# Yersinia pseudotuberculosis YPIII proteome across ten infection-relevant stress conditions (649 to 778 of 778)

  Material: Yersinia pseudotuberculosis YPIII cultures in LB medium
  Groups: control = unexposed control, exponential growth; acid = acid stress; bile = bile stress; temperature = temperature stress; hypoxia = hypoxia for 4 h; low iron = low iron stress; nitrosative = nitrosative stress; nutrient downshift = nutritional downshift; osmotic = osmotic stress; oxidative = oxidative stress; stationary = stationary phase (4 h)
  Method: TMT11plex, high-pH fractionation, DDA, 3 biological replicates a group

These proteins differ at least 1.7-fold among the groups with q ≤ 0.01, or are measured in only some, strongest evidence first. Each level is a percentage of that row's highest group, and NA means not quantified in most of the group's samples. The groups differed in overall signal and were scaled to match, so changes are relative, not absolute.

| gene | name | control | acid | bile | temperature | hypoxia | low iron | nitrosative | nutrient downshift | osmotic | oxidative | stationary |
| --- | --- | --- | --- | --- | --- | --- | --- | --- | --- | --- | --- | --- |
| YPK_2139 | Peptidase M23B | 69 | 100 | 73 | 63 | 53 | 68 | 61 | 59 | 61 | 72 | 50 |
| YPK_1518 | YfcL protein | 72 | 68 | 57 | 71 | 56 | 71 | 67 | 69 | 60 | 68 | 100 |
| YPK_1064 |  | 56 | 58 | 61 | 55 | 100 | 55 | 60 | 67 | 59 | 60 | 71 |
| YPK_2402 |  | 74 | 86 | 100 | 76 | 54 | 87 | 83 | 81 | 95 | 76 | 70 |
| YPK_0581 | Immunity protein 63 domain-containing protein | 59 | 52 | 54 | 75 | 100 | 61 | 60 | 61 | 56 | 63 | 69 |
| atpF | ATP synthase subunit b | 64 | 53 | 82 | 69 | 67 | 66 | 71 | 63 | 76 | 61 | 100 |
| YPK_1950 | Acetolactate synthase | 64 | 100 | 100 | 69 | 57 | 55 | 56 | 49 | 46 | 57 | 44 |
| YPK_2615 | Cytotoxic necrotizing factor | 62 | 63 | 54 | 65 | 82 | 56 | 66 | 54 | 73 | 61 | 100 |
| YPK_0031 | DM13 domain-containing protein | 57 | 58 | 56 | 100 | 64 | 61 | 65 | 73 | 59 | 58 | 54 |
| YPK_1634 | Extracellular solute-binding protein family 1 | 56 | 61 | 62 | 100 | 80 | 58 | 56 | 72 | 59 | 59 | 71 |
| YPK_3324 | Amidase, hydantoinase/carbamoylase family | 40 | 39 | 49 | 59 | 100 | 52 | 40 | 39 | 35 | 36 | 33 |
| YPK_1746 |  | 84 | 91 | 100 | 86 | 59 | 81 | 71 | 54 | 70 | 77 | 65 |
| YPK_0994 | D-tagatose-1,6-bisphosphate aldolase subunit GatZ | 51 | 62 | 75 | 68 | 100 | 53 | 50 | 55 | 48 | 47 | 92 |
| YPK_2354 |  | 56 | 63 | 81 | 72 | 99 | 77 | 81 | 74 | 98 | 82 | 100 |
| YPK_0671 | cysteine-S-conjugate beta-lyase | 53 | 54 | 64 | 49 | 100 | 48 | 47 | 46 | 48 | 52 | 48 |
| YPK_2493 | Alpha-galactosidase | 61 | 65 | 77 | 65 | 100 | 53 | 60 | 66 | 66 | 56 | 93 |
| YPK_3955 | HTH cro/C1-type domain-containing protein | 72 | 72 | 73 | 100 | 55 | 67 | 63 | 56 | 65 | 69 | 60 |
| YPK_2749 | ABC transporter related | 93 | 87 | 100 | 90 | 72 | 94 | 87 | 90 | 96 | 93 | 56 |
| YPK_1411 | Sulfate ABC transporter, ATPase subunit | 49 | 51 | 57 | 48 | 61 | 41 | 45 | 100 | 43 | 66 | 60 |
| YPK_0009 | WD40 domain protein beta Propeller | 91 | 68 | 87 | 100 | 57 | 77 | 62 | 54 | 63 | 84 | 65 |
| YPK_0312 |  | 30 | 33 | 39 | 37 | 32 | 41 | 100 | 41 | 48 | 48 | 43 |
| YPK_1438 | Nucleoside transporter | 91 | 91 | 100 | 83 | 80 | 86 | 82 | 78 | 94 | 79 | 57 |
| YPK_0993 | Sugar isomerase, AgaS family | 63 | 55 | 63 | 74 | 88 | 60 | 64 | 62 | 60 | 59 | 100 |
| YPK_1541 | ABC transporter related | 61 | 55 | 55 | 53 | 41 | 55 | 55 | 74 | 65 | 52 | 100 |
| YPK_2407 | PfkB domain protein | 67 | 70 | 59 | 72 | 48 | 100 | 73 | 82 | 67 | 68 | 53 |
| YPK_1921 | DUF1318 domain-containing protein | 65 | 100 | 76 | 44 | 47 | 52 | 75 | 85 | 52 | 76 | 34 |
| YPK_1730 | Histidine acid phosphatase | 73 | 73 | 67 | 79 | 100 | 76 | 83 | 90 | 54 | 87 | 68 |
| YPK_0560 | YgjP-like metallopeptidase domain-containing protein | 48 | 41 | 52 | 48 | 38 | 49 | 42 | 68 | 42 | 100 | 39 |
| zapB | Cell division protein ZapB | 68 | 78 | 100 | 48 | 44 | 65 | 66 | 70 | 51 | 54 | 41 |
| YPK_3956 | Uncharacterized protein | 71 | 63 | 74 | 100 | 61 | 63 | 49 | 50 | 45 | 78 | 67 |
| YPK_1674 | DinI family protein | 69 | 67 | 71 | 48 | 66 | 67 | 71 | 80 | 68 | 100 | 92 |
| YPK_1221 | Transcriptional regulator, XRE family | 85 | 91 | 81 | 88 | 57 | 88 | 99 | 100 | 92 | 99 | 65 |
| YPK_3758 | Octaprenyl diphosphate synthase | 52 | 45 | 53 | 58 | 58 | 60 | 59 | 90 | 66 | 100 | 59 |
| YPK_3036 | Antibiotic biosynthesis monooxygenase | 63 | 68 | 57 | 69 | 75 | 67 | 63 | 68 | 66 | 66 | 100 |
| YPK_2393 | Flagellar assembly protein FliH | 79 | 83 | 100 | 81 | 57 | 94 | 90 | 85 | 89 | 92 | 57 |
| YPK_3717 | RND efflux system, outer membrane lipoprotein, NodT family | 49 | 36 | 51 | 52 | 63 | 49 | 45 | 83 | 43 | 100 | 38 |
| YPK_0565 | Putative kinase protein | 56 | 65 | 69 | 57 | 100 | 60 | 63 | 59 | 59 | 59 | 60 |
| YPK_3442 |  | 63 | 56 | 59 | 49 | 63 | 52 | 56 | 100 | 59 | 71 | 75 |
| YPK_0956 | Tetratricopeptide repeat protein | 94 | 88 | 85 | 40 | 90 | 70 | 80 | 72 | 100 | 80 | 100 |
| YPK_0738 | Efflux transporter, RND family, MFP subunit | 90 | 87 | 78 | 52 | 96 | 91 | 89 | 87 | 82 | 93 | 100 |
| YPK_0440 | Heat shock protein DnaJ domain protein | 83 | 73 | 88 | 76 | 57 | 76 | 68 | 59 | 67 | 81 | 100 |
| YPK_0986 | Glycosyl hydrolase family 88 | 57 | 63 | 60 | 61 | 100 | 57 | 57 | 56 | 63 | 58 | 86 |
| YPK_2836 | Beta-lactamase | 88 | 81 | 95 | 56 | 85 | 88 | 90 | 90 | 88 | 89 | 100 |
| lsrF | 3-hydroxy-5-phosphonooxypentane-2,4-dione thiolase | 85 | 88 | 93 | 98 | 100 | 94 | 93 | 96 | 95 | 95 | 56 |
| YPK_2019 | Transaldolase | 70 | 51 | 77 | 60 | 100 | 60 | 55 | 65 | 51 | 62 | 71 |
| YPK_3741 | Two component transcriptional regulator, winged helix family | 77 | 79 | 58 | 79 | 80 | 79 | 77 | 84 | 74 | 77 | 100 |
| YPK_2413 | Short-chain dehydrogenase/reductase SDR | 42 | 39 | 49 | 41 | 100 | 48 | 44 | 45 | 39 | 41 | 36 |
| YPK_0647 |  | 83 | 53 | 70 | 78 | 90 | 69 | 65 | 61 | 74 | 70 | 100 |
| YPK_4006 | Transcriptional regulator, TetR family | 68 | 55 | 83 | 74 | 100 | 70 | 61 | 67 | 59 | 66 | 82 |
| YPK_2072 | Aldehyde-alcohol dehydrogenase | 57 | 57 | 64 | 67 | 100 | 55 | 68 | 61 | 73 | 63 | 51 |
| YPK_0387 | Type VI secretion protein, EvpB/VC_A0108 family | 51 | 53 | 54 | 53 | 100 | 53 | 55 | 60 | 54 | 56 | 66 |
| YPK_3481 | Uncharacterized protein | 79 | 95 | 100 | 49 | 60 | 69 | 82 | 86 | 67 | 89 | 83 |
| cdiI | Immunity protein CdiI-YPIII | 53 | 59 | 73 | 51 | 100 | 50 | 51 | 58 | 56 | 55 | 55 |
| lsrG | (4S)-4-hydroxy-5-phosphonooxypentane-2,3-dione isomerase | 69 | 87 | 49 | 91 | 100 | 76 | 79 | 82 | 73 | 71 | 46 |
| YPK_1089 | Peptidyl-tRNA hydrolase ArfB | 88 | 100 | 98 | 88 | 58 | 91 | 80 | 86 | 80 | 78 | 65 |
| YPK_1947 | TerB-C domain-containing protein | 67 | 72 | 100 | 69 | 58 | 72 | 57 | 90 | 74 | 68 | 45 |
| YPK_0587 | Glycosyl hydrolase 36 catalytic domain-containing protein | 58 | 63 | 65 | 81 | 100 | 57 | 61 | 84 | 57 | 60 | 70 |
| YPK_2416 |  | 88 | 100 | 94 | 62 | 54 | 79 | 77 | 57 | 76 | 81 | 69 |
| YPK_0493 |  | 85 | 81 | 58 | 66 | 65 | 75 | 78 | 81 | 72 | 71 | 100 |
| YPK_1359 | Uncharacterized protein | 69 | 63 | 75 | 50 | 77 | 67 | 67 | 66 | 68 | 60 | 100 |
| YPK_0393 | Type VI secretion protein, VC_A0114 family | 59 | 57 | 68 | 83 | 100 | 62 | 58 | 65 | 61 | 63 | 68 |
| cysI | Sulfite reductase [NADPH] hemoprotein beta-component | 64 | 65 | 63 | 57 | 62 | 60 | 64 | 100 | 64 | 68 | 78 |
| YPK_3920 |  | 85 | 81 | 96 | 91 | 74 | 87 | 85 | 82 | 98 | 100 | 54 |
| YPK_1481 | Type VI secretion system effector, Hcp1 family | 69 | 71 | 77 | 100 | 71 | 68 | 65 | 58 | 62 | 72 | 49 |
| YPK_1945 | Methylated-DNA--protein-cysteine methyltransferase | 86 | 90 | 100 | 68 | 48 | 82 | 62 | 60 | 74 | 90 | 53 |
| YPK_0169 | FeoA family protein | 80 | 80 | 100 | 69 | 46 | 67 | 65 | 67 | 63 | 68 | 59 |
| YPK_3586 | Peptidyl-prolyl cis-trans isomerase | 93 | 86 | 100 | 92 | 53 | 94 | 81 | 83 | 83 | 94 | 97 |
| YPK_1975 | GAF modulated sigma54 specific transcriptional regulator, Fis family | 49 | 61 | 63 | 50 | 53 | 48 | 46 | 52 | 48 | 55 | 100 |
| YPK_0256 | Alpha/beta hydrolase fold | 57 | 52 | 68 | 57 | 100 | 58 | 57 | 53 | 58 | 61 | 77 |
| YPK_2619 | Acylphosphatase | 70 | 63 | 55 | 88 | 100 | 75 | 68 | 70 | 62 | 69 | 61 |
| YPK_0920 |  | 89 | 60 | 100 | 76 | 85 | 91 | 57 | 69 | 56 | 84 | 73 |
| YPK_3041 | PfkB domain protein | 75 | 100 | 96 | 77 | 91 | 76 | 83 | 81 | 81 | 80 | 54 |
| YPK_3733 | Protein-export membrane protein SecG | 73 | 57 | 100 | 81 | 67 | 96 | 91 | 99 | 86 | 83 | 91 |
| YPK_0262 | Glycosyl transferase family 9 | 67 | 59 | 76 | 62 | 100 | 60 | 54 | 55 | 64 | 62 | 77 |
| YPK_3495 | Signaling modulator of AmpD, AmpE | 53 | 46 | 66 | 48 | 100 | 55 | 58 | 60 | 52 | 51 | 49 |
| YPK_1725 | Uncharacterized protein | 54 | 100 | 99 | 32 | 42 | 51 | 71 | 80 | 50 | 61 | 63 |
| YPK_3882 | ATP/GTP-binding protein | 82 | 86 | 79 | 100 | 56 | 82 | 78 | 76 | 64 | 88 | 71 |
| PIBX097 |  | 78 | 93 | 100 | 100 | 90 | 80 | 79 | 77 | 75 | 80 | 51 |
| rhaR | HTH-type transcriptional activator RhaR | 51 | 48 | 62 | 55 | 100 | 43 | 47 | 53 | 38 | 38 | 55 |
| YPK_3285 | Uncharacterized protein | 68 | 57 | 80 | 100 | 54 | 66 | 58 | 58 | 66 | 66 | 57 |
| YPK_2054 | Thioesterase superfamily protein | 58 | 57 | 53 | 60 | 100 | 59 | 60 | 56 | 56 | 53 | 63 |
| YPK_1251 |  | 46 | 44 | 46 | 50 | 45 | 100 | 95 | 54 | 91 | 59 | 54 |
| rlmH | Ribosomal RNA large subunit methyltransferase H | 57 | 59 | 51 | 62 | 100 | 60 | 59 | 55 | 55 | 55 | 45 |
| YPK_3276 | Phosphate regulon transcriptional regulatory protein PhoB | 100 | 84 | 92 | 87 | 71 | 94 | 74 | 72 | 74 | 81 | 55 |
| YPK_1504 | Cytochrome c-type biogenesis protein CcmI | 64 | 59 | 75 | 56 | 78 | 71 | 64 | 92 | 71 | 100 | 68 |
| YPK_3705 | Alginate lyase domain-containing protein | 59 | 71 | 65 | 71 | 100 | 65 | 52 | 64 | 72 | 68 | 66 |
| YPK_2425 | Flagellar basal body rod protein FlgB | 66 | 88 | 100 | 60 | 56 | 68 | 63 | 67 | 59 | 77 | 50 |
| YPK_2378 | Integrase domain protein SAM domain protein | 75 | 97 | 96 | 85 | 84 | 85 | 80 | 69 | 74 | 100 | 53 |
| YPK_1633 | Transcriptional regulator, LacI family | 70 | 63 | 79 | 100 | 89 | 63 | 58 | 70 | 61 | 66 | 76 |
| YPK_2389 | Bacteriophage protein | 88 | 100 | 82 | 60 | 66 | 85 | 89 | 96 | 70 | 92 | 53 |
| YPK_3402 | L-ribulose-5-phosphate 3-epimerase | 54 | 57 | 60 | 61 | 100 | 59 | 64 | 66 | 61 | 59 | 85 |
| YPK_2804 | Uncharacterized protein | 57 | 52 | 55 | 61 | 100 | 54 | 56 | 59 | 57 | 55 | 68 |
| YPK_1061 | Flavodoxin/nitric oxide synthase | 82 | 73 | 54 | 85 | 83 | 80 | 77 | 77 | 73 | 82 | 100 |
| YPK_0540 |  | 58 | 61 | 58 | 61 | 48 | 61 | 61 | 59 | 100 | 59 | 56 |
| YPK_3197 | Nucleoid-associated protein YPK_3197 | 73 | 94 | 100 | 65 | 57 | 83 | 93 | 84 | 88 | 81 | 71 |
| ftsB | Cell division protein FtsB | 78 | 100 | 100 | 72 | 56 | 97 | 90 | 96 | 75 | 80 | 94 |
| YPK_2661 | UPF0434 protein YPK_2661 | 73 | 74 | 61 | 54 | 60 | 67 | 89 | 87 | 83 | 100 | 91 |
| PIBX018 |  | 80 | 100 | 91 | 84 | 75 | 77 | 81 | 90 | 80 | 81 | 46 |
| YPK_0996 | Sulfatase | 58 | 56 | 58 | 71 | 100 | 62 | 64 | 61 | 58 | 60 | 77 |
| YPK_1960 | Periplasmic lipoprotein | 62 | 53 | 75 | 48 | 57 | 64 | 67 | 75 | 78 | 78 | 100 |
| YPK_0267 | Uncharacterized protein | 76 | 60 | 52 | 64 | 61 | 66 | 63 | 71 | 52 | 67 | 100 |
| YPK_1999 | L-arabinose-binding periplasmic protein | 74 | 68 | 65 | 72 | 100 | 70 | 73 | 78 | 55 | 68 | 78 |
| YPK_1533 |  | 73 | 86 | 100 | 72 | 73 | 99 | 94 | 99 | 86 | 84 | 56 |
| YPK_2513 | Invasin | 75 | 91 | 100 | 73 | 76 | 73 | 78 | 73 | 85 | 71 | 54 |
| YPK_3422 | Sugar-phosphate isomerase, RpiB/LacA/LacB family | 76 | 71 | 74 | 81 | 55 | 76 | 73 | 82 | 69 | 73 | 100 |
| nuoN | NADH-quinone oxidoreductase subunit N | 54 | 100 | 68 | 55 | 57 | 55 | 68 | 54 | 78 | 62 | 67 |
| nudK | GDP-mannose pyrophosphatase | 66 | 64 | 55 | 64 | 80 | 66 | 56 | 65 | 57 | 67 | 100 |
| YPK_1797 | Oligogalacturonate-specific porin | 66 | 73 | 76 | 78 | 100 | 67 | 60 | 54 | 75 | 64 | 60 |
| YPK_1937 | Two component transcriptional regulator, winged helix family | 57 | 100 | 75 | 47 | 43 | 54 | 48 | 48 | 40 | 57 | 40 |
| YPK_0068 | ABC transporter related | 84 | 84 | 100 | 88 | 69 | 91 | 82 | 82 | 95 | 90 | 57 |
| YPK_0615 | Uncharacterized protein | 71 | 58 | 68 | 57 | 80 | 64 | 51 | 60 | 53 | 90 | 100 |
| YPK_2499 | Two component transcriptional regulator, LuxR family | 76 | 75 | 75 | 70 | 57 | 78 | 67 | 64 | 75 | 81 | 100 |
| PIBX047 |  | 99 | 94 | 79 | 68 | 100 | 97 | 97 | 76 | 93 | 93 | 48 |
| YPK_1281 | 2Fe-2S ferredoxin | 81 | 100 | 70 | 71 | 53 | 68 | 66 | 59 | 67 | 72 | 66 |
| YPK_3962 | sn-glycerol-3-phosphate-binding periplasmic protein UgpB | 85 | 100 | 90 | 91 | 74 | 89 | 84 | 85 | 75 | 84 | 54 |
| YPK_2984 | Uncharacterized protein | 64 | 100 | 82 | 76 | 58 | 61 | 85 | 87 | 79 | 99 | 52 |
| YPK_1996 | Arabinose operon regulatory protein | 72 | 73 | 100 | 66 | 79 | 85 | 63 | 73 | 54 | 65 | 58 |
| YPK_0656 | Dehydrogenase | 80 | 69 | 89 | 78 | 68 | 85 | 71 | 96 | 72 | 100 | 53 |
| YPK_3279 | ROK family protein | 56 | 51 | 64 | 57 | 64 | 62 | 56 | 82 | 61 | 100 | 54 |
| YPK_0366 |  | 83 | 100 | 89 | 86 | 67 | 87 | 92 | 91 | 92 | 88 | 51 |
| YPK_1931 | UPF0312 protein YPK_1931 | 84 | 76 | 64 | 90 | 86 | 91 | 81 | 100 | 54 | 79 | 93 |
| YPK_1792 | Oligogalacturonide lyase | 56 | 54 | 55 | 59 | 100 | 52 | 53 | 54 | 51 | 56 | 60 |
| YPK_2294 | Antitoxin | 82 | 82 | 84 | 87 | 100 | 94 | 84 | 94 | 67 | 83 | 57 |
| YPK_3561 | Type VI secretion protein, VC_A0110 family | 91 | 91 | 100 | 85 | 56 | 88 | 90 | 96 | 78 | 98 | 80 |
| xni | Flap endonuclease Xni | 73 | 70 | 100 | 51 | 69 | 49 | 58 | 63 | 63 | 48 | 65 |
| YPK_1024 |  | 71 | 68 | 58 | 68 | 51 | 60 | 63 | 61 | 68 | 71 | 100 |
| YPK_2043 | anthranilate synthase | 87 | 74 | 100 | 74 | 67 | 82 | 87 | 89 | 71 | 81 | 54 |
| YPK_1347 | Phosphate ABC transporter, ATPase subunit | 65 | 67 | 74 | 77 | 100 | 65 | 66 | 62 | 70 | 66 | 57 |
| YPK_1448 | HicB-like antitoxin of toxin-antitoxin system domain-containing protein | 60 | 56 | 57 | 61 | 67 | 66 | 65 | 83 | 71 | 100 | 68 |
| YPK_3525 |  | 88 | 58 | 90 | 81 | 78 | 86 | 81 | 80 | 99 | 87 | 100 |